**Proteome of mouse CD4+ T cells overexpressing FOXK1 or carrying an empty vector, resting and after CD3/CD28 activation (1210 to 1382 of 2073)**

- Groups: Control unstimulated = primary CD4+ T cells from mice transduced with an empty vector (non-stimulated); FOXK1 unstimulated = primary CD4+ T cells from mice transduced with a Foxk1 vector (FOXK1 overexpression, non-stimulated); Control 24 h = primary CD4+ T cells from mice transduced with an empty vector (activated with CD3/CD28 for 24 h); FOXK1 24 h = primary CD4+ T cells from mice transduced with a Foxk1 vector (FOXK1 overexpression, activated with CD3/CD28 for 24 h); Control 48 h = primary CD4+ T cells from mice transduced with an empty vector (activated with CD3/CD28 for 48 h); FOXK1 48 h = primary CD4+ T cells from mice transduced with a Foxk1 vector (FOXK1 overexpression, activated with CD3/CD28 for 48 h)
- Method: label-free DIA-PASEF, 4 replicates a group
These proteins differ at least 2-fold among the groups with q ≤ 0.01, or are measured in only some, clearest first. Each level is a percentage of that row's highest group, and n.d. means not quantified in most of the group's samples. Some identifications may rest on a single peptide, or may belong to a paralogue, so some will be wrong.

| gene | description | Control unstimulated | FOXK1 unstimulated | Control 24 h | FOXK1 24 h | Control 48 h | FOXK1 48 h |
| --- | --- | --- | --- | --- | --- | --- | --- |
| Retreg1 | Reticulophagy regulator 1 | 50 | 44 | 87 | 90 | 94 | 100 |
| Trabd | TraB domain-containing protein | 51 | 40 | 59 | 58 | 71 | 100 |
| Slc35b1 | Solute carrier family 35 member B1 | 43 | 43 | 59 | 70 | 87 | 100 |
| Sumf1 | Formylglycine-generating enzyme | 43 | 60 | 66 | 83 | 91 | 100 |
| Znf277 | Zinc finger protein 277 | 30 | 36 | 61 | 67 | 66 | 100 |
| Slc30a6 | Zinc transporter 6 | 47 | 47 | 80 | 78 | 94 | 100 |
| Gzmg | Granzyme G | n.d. | n.d. | n.d. | 21 | 91 | 100 |
| Tpmt | Thiopurine S-methyltransferase | 74 | 100 | 47 | 46 | 38 | 40 |
| Pfdn6 | Prefoldin subunit 6 | 100 | 92 | 80 | 59 | 44 | 28 |
| Atg3 | Ubiquitin-like-conjugating enzyme ATG3 | 100 | 100 | 64 | 58 | 57 | 45 |
| Usp28 | Ubiquitin carboxyl-terminal hydrolase 28 | 79 | 100 | 48 | 33 | 50 | 32 |
| Ncaph2 | Condensin-2 complex subunit H2 | 100 | 90 | 67 | 59 | 52 | 49 |
| Bcl7b | B-cell CLL/lymphoma 7 protein family member B | 100 | 90 | 72 | 59 | 55 | 28 |
| Col1a2 | Collagen alpha-2(I) chain | 100 | 48 | 21 | n.d. | 12 | 13 |
| Nrm | Nurim | 90 | 76 | 100 | 59 | 73 | 45 |
| Vps37b | Vacuolar protein sorting-associated protein 37B | 100 | 89 | 68 | 49 | 70 | 42 |
| Qpctl | Glutaminyl-peptide cyclotransferase-like protein | 63 | 49 | 99 | 67 | 100 | 81 |
| Ccdc134 | Coiled-coil domain-containing protein 134 | 38 | 51 | 74 | 75 | 100 | 77 |
| Stambp | STAM-binding protein | 48 | 56 | 71 | 99 | 83 | 100 |
| Plod2 | Procollagen-lysine,2-oxoglutarate 5-dioxygenase 2 | 47 | 59 | 72 | 65 | 100 | 96 |
| Rmnd5b | E3 ubiquitin-protein transferase RMND5B | 91 | 100 | 47 | 55 | 46 | 54 |
| Taf1a | TATA box-binding protein-associated factor RNA polymerase I subunit A | 57 | 49 | 100 | 86 | 96 | 89 |
| Acbd6 | Acyl-CoA-binding domain-containing protein 6 | 48 | 56 | 88 | 100 | 92 | 98 |
| Hdgf | Hepatoma-derived growth factor | 100 | 92 | 72 | 61 | 59 | 49 |
| Fem1b | Protein fem-1 homolog B | 47 | 49 | 97 | 91 | 100 | 91 |
| Ptgr1 | Prostaglandin reductase 1 | 79 | 100 | 44 | 50 | 47 | 52 |
| Aebp2 | Zinc finger protein AEBP2 | 50 | 50 | 99 | 100 | 99 | 91 |
| Phactr2 | Phosphatase and actin regulator | 45 | 56 | 67 | 100 | 53 | 72 |
| Tmem208 | Transmembrane protein 208 | 36 | 47 | 91 | 88 | 91 | 100 |
| Cnmd | Leukocyte cell-derived chemotaxin 1 | 32 | 34 | 66 | 54 | 100 | 90 |
| Csta2 | 2010005H15Rik protein | n.d. | n.d. | 24 | n.d. | 100 | 22 |
| Extl3 | Exostoses (Multiple)-like 3 | 47 | 52 | 84 | 84 | 100 | 95 |
| Map4k2 | Mitogen-activated protein kinase kinase kinase kinase 2 | 79 | 100 | 52 | 62 | 43 | 73 |
| Pask | PAS domain-containing serine/threonine-protein kinase | 100 | 89 | 55 | 56 | 47 | 46 |
| Ak6 | Adenylate kinase isoenzyme 6 | 54 | 45 | 82 | 84 | 100 | 82 |
| Tgfbr1 | TGF-beta receptor type-1 | 47 | 54 | 61 | 100 | 53 | 93 |
| Rad51ap1 | RAD51-associated protein 1 | 84 | 100 | 52 | 57 | 53 | 45 |
| Dhdds | Dehydrodolichyl diphosphate synthase complex subunit Dhdds | 49 | 49 | 80 | 100 | 92 | 100 |
| Fech | Ferrochelatase, mitochondrial | 100 | 92 | 66 | 54 | 52 | 44 |
| Plekha3 | Pleckstrin homology domain-containing family A member 3 | 24 | 32 | 35 | 55 | 50 | 100 |
| Lsm6 | U6 snRNA-associated Sm-like protein LSm6 | 100 | 92 | 74 | 67 | 57 | 40 |
| Aar2 | Protein AAR2 homolog | 37 | 40 | 65 | 76 | 77 | 100 |
| Trim21 | RING-type E3 ubiquitin transferase | 100 | 96 | 62 | 57 | 55 | 49 |
| Alg3 | Dol-P-Man:Man(5)GlcNAc(2)-PP-Dol alpha-1,3-mannosyltransferase | 46 | 47 | 92 | 88 | 91 | 100 |
| Irf9 | Interferon regulatory factor 9 | 100 | 85 | 65 | 53 | 40 | 40 |
| Tiam1 | Rho guanine nucleotide exchange factor TIAM1 | 52 | 68 | 62 | 100 | 50 | 83 |
| Hsd17b12 | Very-long-chain 3-oxoacyl-CoA reductase | 46 | 50 | 91 | 81 | 100 | 87 |
| Golm1 | Golgi membrane protein 1 | 48 | 57 | 77 | 84 | 100 | 86 |
| Spred1 | Sprouty-related, EVH1 domain-containing protein 1 | 29 | 44 | 27 | 65 | 37 | 100 |
| Rps6ka5 | Ribosomal protein S6 kinase alpha-5 | 80 | 100 | 47 | 58 | 55 | 70 |
| Krtcap2 | Dolichyl-diphosphooligosaccharide--protein glycosyltransferase subunit KCP2 | 47 | 63 | 90 | 86 | 100 | 98 |
| Creld1 | Protein disulfide isomerase Creld1 | 35 | 31 | 66 | 64 | 100 | 75 |
| Pou2f1 | POU domain protein | 100 | 98 | 70 | 63 | 49 | 43 |
| Phyh | Phytanoyl-CoA dioxygenase, peroxisomal | 100 | 73 | 57 | 46 | 47 | 55 |
| Pacc1 | Proton-activated chloride channel | 41 | 50 | 78 | 81 | 97 | 100 |
| Wdr45 | WD repeat domain phosphoinositide-interacting protein 4 | 100 | 71 | 73 | 47 | 51 | 42 |
| Pgrmc1 | Membrane-associated progesterone receptor component 1 | 49 | 52 | 80 | 85 | 100 | 85 |
| Ifi35 | Interferon-induced 35 kDa protein homolog | 100 | 82 | 87 | 57 | 90 | 45 |
| Rnf185 | E3 ubiquitin-protein ligase RNF185 | 42 | 38 | 67 | 75 | 100 | 99 |
| Emc3 | ER membrane protein complex subunit 3 | 48 | 49 | 82 | 84 | 100 | 85 |
| Ensa | Alpha-endosulfine | 99 | 100 | 55 | 69 | 41 | 52 |
| Tmem38b | Trimeric intracellular cation channel type B | n.d. | 38 | 83 | 78 | 70 | 100 |
| Ginm1 | Glycoprotein integral membrane protein 1 | 37 | 31 | 68 | 71 | 100 | 91 |
| Metap1 | Methionine aminopeptidase 1 | 49 | 58 | 61 | 79 | 72 | 100 |
| Ikbip | Inhibitor of nuclear factor kappa-B kinase-interacting protein | 30 | 29 | 50 | 37 | 100 | 68 |
| Chd3 | DNA helicase | 100 | 83 | 69 | 50 | 50 | 51 |
| Atrn | Attractin | 45 | 44 | 91 | 88 | 100 | 86 |
| Mrps36 | Mitochondrial ribosomal protein S36 | 35 | 41 | 68 | 79 | 100 | 89 |
| Mt1 | Metallothionein-1 | 75 | 98 | 38 | 37 | 100 | 69 |
| Zdhhc12 | Palmitoyltransferase ZDHHC12 | n.d. | n.d. | 27 | n.d. | 66 | 100 |
| Mri1 | Methylthioribose-1-phosphate isomerase | 100 | 92 | 73 | 64 | 58 | 50 |
| Fbxo11 | F-box only protein 11 | 49 | 43 | 98 | 99 | 95 | 100 |
| Ube2g1 | Ubiquitin-conjugating enzyme E2 G1 | 77 | 100 | 51 | 69 | 46 | 55 |
| Cd81 | CD81 antigen | 28 | 45 | 85 | 100 | 69 | 53 |
| Lck | Proto-oncogene tyrosine-protein kinase LCK | 100 | 89 | 67 | 54 | 53 | 41 |
| Card6 | Caspase recruitment domain family, member 6 | 90 | 100 | 49 | 45 | 43 | 33 |
| Dusp5 | Dual specificity protein phosphatase | 39 | 39 | 100 | 85 | 91 | 82 |
| Ldha | L-lactate dehydrogenase A chain | 100 | 92 | 65 | 56 | 53 | 41 |
| Cdca8 | Borealin | 85 | 100 | 62 | 60 | 46 | 50 |
| Alyref | THO complex subunit 4 | 94 | 100 | 55 | 66 | 54 | 50 |
| Hmgn2 | Non-histone chromosomal protein HMG-17 | 100 | 90 | 69 | 63 | 33 | 37 |
| Casp9 | Caspase-9 | 88 | 100 | 64 | 47 | 34 | 37 |
| Paxx | Protein PAXX | 99 | 100 | 60 | 65 | 42 | 56 |
| Inhba | Inhibin beta A chain | n.d. | n.d. | 31 | 55 | 72 | 100 |
| Tomm40 | Mitochondrial import receptor subunit TOM40 homolog | 46 | 49 | 87 | 84 | 100 | 81 |
| Taf15 | TAF15 RNA polymerase II, TATA box binding protein (TBP)-associated factor | 100 | 91 | 63 | 61 | 51 | 48 |
| Ireb2 | Iron-responsive element-binding protein 2 | 40 | 48 | 63 | 82 | 66 | 100 |
| Sh3bgrl3 | SH3 domain-binding glutamic acid-rich-like protein 3 | 90 | 100 | 49 | 58 | 58 | 52 |
| Siva1 | Apoptosis regulatory protein Siva | 48 | 44 | 100 | 95 | 94 | 82 |
| Calcrl | Calcitonin gene-related peptide type 1 receptor | 54 | 34 | 62 | 59 | 100 | 81 |
| Sh3gl1 | Endophilin-A2 | 100 | 90 | 84 | 57 | 58 | 40 |
| Tipin | TIMELESS-interacting protein | 100 | 77 | 70 | 61 | 63 | 49 |
| Trp53inp1 | Tumor protein p53-inducible nuclear protein 1 | 100 | 92 | 40 | 23 | 39 | 26 |
| Ostc | Oligosaccharyltransferase complex subunit OSTC | 46 | 52 | 80 | 86 | 100 | 92 |
| Apoh | Beta-2-glycoprotein 1 | 96 | 82 | 100 | 66 | 82 | 43 |
| Rad18 | E3 ubiquitin-protein ligase RAD18 | 100 | 80 | 74 | 60 | 53 | 46 |
| Gtf3a | Transcription factor IIIA | 40 | 41 | 55 | 68 | 86 | 100 |
| Ptms | Parathymosin | 100 | 81 | 45 | 46 | 40 | 53 |
| Pdcd2 | Programmed cell death 2 | 50 | 53 | 74 | 86 | 89 | 100 |
| Tmppe | Transmembrane protein with metallophosphoesterase domain | 49 | 49 | 93 | 90 | 100 | 97 |
| Trub2 | Pseudouridylate synthase TRUB2, mitochondrial | 44 | 41 | 80 | 73 | 100 | 81 |
| Top2b | DNA topoisomerase 2-beta | 100 | 93 | 80 | 65 | 62 | 49 |
| Arrb1 | Beta-arrestin-1 | 89 | 100 | 54 | 64 | 40 | 55 |
| Myc | Myelocytomatosis oncogene | n.d. | 37 | 88 | 90 | 100 | 93 |
| Asb6 | Ankyrin repeat and SOCS box protein 6 | 49 | 43 | 79 | 83 | 94 | 100 |
| Dnmt3a | DNA (cytosine-5)-methyltransferase 3A | 51 | 49 | 82 | 100 | 60 | 68 |
| H2bc12 | Histone H2B type 1-K | 71 | 100 | 62 | 30 | 26 | 14 |
| Morf4l2 | Mortality factor 4-like protein 2 | 36 | 70 | 78 | 100 | 79 | 66 |
| Ptrh2 | Peptidyl-tRNA hydrolase 2, mitochondrial | 49 | 50 | 78 | 73 | 99 | 100 |
| Itgb1bp1 | Integrin beta-1-binding protein 1 | 100 | 84 | 62 | 58 | 46 | 50 |
| Tmem267 | Transmembrane protein 267 | n.d. | 32 | 65 | 78 | 85 | 100 |
| Pdss1 | All trans-polyprenyl-diphosphate synthase PDSS1 | 61 | 37 | 62 | 88 | 100 | 91 |
| Rfc4 | Replication factor C subunit 4 | 100 | 91 | 66 | 55 | 51 | 43 |
| Runx1 | Runt-related transcription factor | 83 | 100 | 60 | 66 | 49 | 57 |
| Txndc9 | Thioredoxin domain-containing protein 9 | 52 | 49 | 92 | 100 | 82 | 92 |
| Stk3 | Serine/threonine-protein kinase 3 | 42 | 64 | 68 | 94 | 79 | 100 |
| Ckap4 | Cytoskeleton-associated protein 4 | 39 | 33 | 71 | 51 | 100 | 64 |
| Slc25a40 | Mitochondrial glutathione transporter SLC25A40 | 48 | 54 | 82 | 74 | 100 | 97 |
| Mfn2 | Mitofusin-2 | 49 | 46 | 67 | 74 | 90 | 100 |
| Polr1d | DNA-directed RNA polymerases I and III subunit RPAC2 | 57 | 50 | 95 | 100 | 100 | 96 |
| Cox7c | Cytochrome c oxidase subunit 7C, mitochondrial | 78 | 71 | 100 | 68 | 100 | 23 |
| Padi2 | Protein-arginine deiminase type-2 | 100 | 88 | 78 | 57 | 81 | 48 |
| Lztr1 | Leucine-zipper-like transcriptional regulator 1 | 47 | 53 | 87 | 90 | 91 | 100 |
| Dennd5a | DENN domain-containing protein 5A | 31 | 34 | 38 | 49 | 71 | 100 |
| Adam9 | Disintegrin and metalloproteinase domain-containing protein 9 | 37 | 45 | 46 | 58 | 84 | 100 |
| Txndc11 | Thioredoxin domain-containing protein 11 | 46 | 47 | 85 | 80 | 100 | 87 |
| Cmc1 | COX assembly mitochondrial protein homolog | 100 | 78 | 76 | 55 | 73 | 39 |
| Gspt2 | Eukaryotic peptide chain release factor GTP-binding subunit ERF3B | 44 | 50 | 56 | 70 | 74 | 100 |
| Abhd6 | Monoacylglycerol lipase ABHD6 | 46 | 60 | 60 | 73 | 86 | 100 |
| Itih4 | Inter alpha-trypsin inhibitor, heavy chain 4 | 100 | 94 | 93 | 57 | 60 | 46 |
| Pgk2 | Phosphoglycerate kinase 2 | 35 | 62 | 26 | 51 | 47 | 100 |
| Slc25a22 | Mitochondrial glutamate carrier 1 | 50 | 46 | 100 | 85 | 99 | 89 |
| Ndufc2 | NADH dehydrogenase [ubiquinone] 1 subunit C2 | 51 | 48 | 78 | 76 | 100 | 76 |
| Lsm8 | U6 snRNA-associated Sm-like protein LSm8 | 100 | 96 | 69 | 62 | 58 | 35 |
| Mrpl50 | Large ribosomal subunit protein mL50 | 50 | 47 | 75 | 63 | 100 | 71 |
| Sla2 | Src-like-adapter 2 | 72 | 100 | n.d. | 45 | 32 | 73 |
| Arhgap19 | Rho GTPase-activating protein 19 | 71 | 100 | 40 | 45 | 40 | 42 |
| Eno1 | Alpha-enolase | 100 | 92 | 57 | 57 | 54 | 50 |
| Ncoa1 | Nuclear receptor coactivator 1 | 79 | 100 | 46 | 65 | 42 | 53 |
| Bag3 | BAG family molecular chaperone regulator 3 | 40 | 40 | 65 | 72 | 100 | 97 |
| Sesn3 | Sestrin-3 | 76 | 100 | 37 | 48 | 47 | 42 |
| Dag1 | Dystroglycan 1 | 74 | 100 | 57 | 45 | 49 | 39 |
| Stau2 | Double-stranded RNA-binding protein Staufen homolog 2 | n.d. | 22 | 36 | 65 | 50 | 100 |
| St8sia4 | CMP-N-acetylneuraminate-poly-alpha-2,8-sialyltransferase | 86 | 66 | 44 | 37 | 100 | 38 |
| Mfsd8 | Major facilitator superfamily domain-containing protein 8 | 39 | 58 | 74 | 85 | 84 | 100 |
| B9d2 | B9 domain-containing protein 2 | 37 | 43 | 81 | 74 | 95 | 100 |
| Slc6a6 | Sodium- and chloride-dependent taurine transporter | 53 | 45 | 75 | 86 | 99 | 100 |
| Mrpl12 | Large ribosomal subunit protein bL12m | 100 | 76 | 92 | 52 | 81 | 30 |
| Tex2 | Testis-expressed protein 2 | 45 | 48 | 52 | 61 | 76 | 100 |
| C3 | Complement C3 | 97 | 63 | 100 | 57 | 71 | 39 |
| Ptprj | protein-tyrosine-phosphatase | 41 | 55 | 63 | 96 | 71 | 100 |
| Plagl2 | PLAGL2 | 45 | 42 | 70 | 88 | 80 | 100 |
| Megf10 | Multiple epidermal growth factor-like domains protein 10 | 100 | 72 | 38 | 30 | 30 | 30 |
| Mtfmt | Methionyl-tRNA formyltransferase, mitochondrial | 37 | 42 | 57 | 66 | 90 | 100 |
| Crybg3 | Beta-gamma crystallin domain containing 3 | 31 | 28 | 48 | 54 | 100 | 96 |
| Pfn1 | Profilin-1 | 100 | 87 | 62 | 63 | 50 | 56 |
| Igfbp3 | Insulin-like growth factor-binding protein 3 | 100 | 89 | 53 | 46 | 58 | 41 |
| Gzmd | Granzyme D | n.d. | n.d. | n.d. | n.d. | 100 | 34 |
| Blvra | Biliverdin reductase A | 100 | 99 | 67 | 63 | 59 | 48 |
| Gabarapl1 | Gamma-aminobutyric acid receptor-associated protein-like 1 | 58 | 42 | 94 | 92 | 100 | 82 |
| Dlg3 | Disks large homolog 3 | 95 | 100 | 60 | 69 | 52 | 44 |
| Ly6c2 | Lymphocyte antigen 6C2 | 44 | 100 | 30 | 51 | 27 | 26 |
| Nme4 | Nucleoside diphosphate kinase, mitochondrial | 71 | 53 | 84 | 48 | 100 | 59 |
| Tbca | Tubulin-specific chaperone A | 100 | 91 | 68 | 71 | 45 | 46 |
| Rnf5 | E3 ubiquitin-protein ligase RNF5 | 32 | 42 | 62 | 71 | 100 | 79 |
| B3galt4 | Beta-1,3-galactosyltransferase 4 | 39 | 55 | 64 | 73 | 82 | 100 |
| Slc15a3 | Solute carrier family 15 member 3 | n.d. | n.d. | 28 | 31 | 60 | 100 |
| Eral1 | GTPase Era, mitochondrial | 53 | 49 | 96 | 82 | 100 | 73 |
| Atp6ap2 | Renin receptor | 45 | 59 | 76 | 91 | 77 | 100 |
| Aldoa | Fructose-bisphosphate aldolase A | 92 | 100 | 54 | 61 | 49 | 48 |
| Fbxo30 | F-box only protein 30 | 38 | 52 | 58 | 91 | 80 | 100 |
| Lyrm2 | LYR motif-containing protein 2 | 80 | 69 | 100 | 99 | 71 | 36 |
| Septin8 | Septin-8 | 54 | 62 | 43 | 63 | 69 | 100 |